**Metabolites in mouse heart ventricles from wild-type and cardiomyocyte-specific Rev-erbα/β knockout mice on chow or high-fat high-sucrose diet**

Rev-erbα and Rev-erbβ are nuclear receptors that form part of the circadian clock and repress target genes that include metabolic regulators. Male mice lacking both receptors only in cardiomyocytes, and wild-type controls, were fed either standard chow or a high-fat high-sucrose diet from 8 weeks of age. Ventricles were snap-frozen and profiled by targeted triple-quadrupole LC-MS/MS for glycolytic and TCA intermediates, amino acids, acyl-CoAs, acylcarnitines and nucleotides. Loss of these receptors in the heart is linked to impaired fatty acid oxidation, greater reliance on carbohydrate and eventual dilated heart failure.

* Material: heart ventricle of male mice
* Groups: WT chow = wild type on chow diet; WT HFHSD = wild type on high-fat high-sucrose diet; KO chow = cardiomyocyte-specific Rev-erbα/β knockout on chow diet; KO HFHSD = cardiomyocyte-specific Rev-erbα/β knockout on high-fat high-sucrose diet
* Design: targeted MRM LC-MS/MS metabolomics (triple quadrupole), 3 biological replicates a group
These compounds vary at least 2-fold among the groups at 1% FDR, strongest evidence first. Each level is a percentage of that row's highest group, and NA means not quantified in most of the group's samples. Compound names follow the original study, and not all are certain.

CAR 8:0: WT chow = 68, WT HFHSD = 100, KO chow = 5, KO HFHSD = 6; CAR 7:0: WT chow = 56, WT HFHSD = 100, KO chow = 6, KO HFHSD = 9; CAR 16:0: WT chow = 38, WT HFHSD = 100, KO chow = 6, KO HFHSD = 4; CAR 4:0: WT chow = 68, WT HFHSD = 100, KO chow = 14, KO HFHSD = 13; Glucose 6-phosphate or Fructose 6-phosphate: WT chow = 15, WT HFHSD = 19, KO chow = 100, KO HFHSD = 67; Succinic acid: WT chow = 42, WT HFHSD = 100, KO chow = 17, KO HFHSD = 22; Putrescine: WT chow = 35, WT HFHSD = 21, KO chow = 100, KO HFHSD = 62; Serine: WT chow = 22, WT HFHSD = 79, KO chow = 83, KO HFHSD = 100; Spermidine: WT chow = 21, WT HFHSD = 20, KO chow = 100, KO HFHSD = 66.
Methylglutarylcarnitine: WT chow = 82, WT HFHSD = 100, KO chow = 23, KO HFHSD = 44; Glycerol 3-phosphate: WT chow = 53, WT HFHSD = 100, KO chow = 23, KO HFHSD = 32; Proline: WT chow = 26, WT HFHSD = 49, KO chow = 88, KO HFHSD = 100; CAR 3:0;DC: WT chow = 100, WT HFHSD = 98, KO chow = 23, KO HFHSD = 37; Lysine: WT chow = 25, WT HFHSD = 100, KO chow = 58, KO HFHSD = 77; CAR 3:0: WT chow = 100, WT HFHSD = 99, KO chow = 35, KO HFHSD = 26; Aspartic acid: WT chow = 49, WT HFHSD = 33, KO chow = 100, KO HFHSD = 65; Citrulline: WT chow = 33, WT HFHSD = 79, KO chow = 46, KO HFHSD = 100; Betaine: WT chow = 67, WT HFHSD = 37, KO chow = 100, KO HFHSD = 89.
Deoxycarnitine: WT chow = 46, WT HFHSD = 39, KO chow = 100, KO HFHSD = 49; Guanine: WT chow = 42, WT HFHSD = 42, KO chow = 85, KO HFHSD = 100; CAR 2:0: WT chow = 42, WT HFHSD = 100, KO chow = 53, KO HFHSD = 44; CAR 5:0: WT chow = 100, WT HFHSD = 63, KO chow = 56, KO HFHSD = 41; Glutaryl-CoA: WT chow = 35, WT HFHSD = 100, KO chow = 89, KO HFHSD = 54; Erythrose 4-phosphate: WT chow = 52, WT HFHSD = 40, KO chow = 100, KO HFHSD = 70; Oxaloacetic acid: WT chow = 53, WT HFHSD = 47, KO chow = 70, KO HFHSD = 100.

Short-, medium- and long-chain acylcarnitines (CAR 4:0, 7:0, 8:0 and 16:0) are highest in wild-type hearts on the high-fat high-sucrose diet and low in both knockout groups, in line with reduced fatty acid oxidation in the knockout myocardium. Hexose phosphates (glucose 6-phosphate or fructose 6-phosphate), putrescine and spermidine peak instead in knockout hearts on chow. The knockout is limited to cardiomyocytes, so fibroblasts, endothelial cells and residual blood in the ventricle still contribute to every group.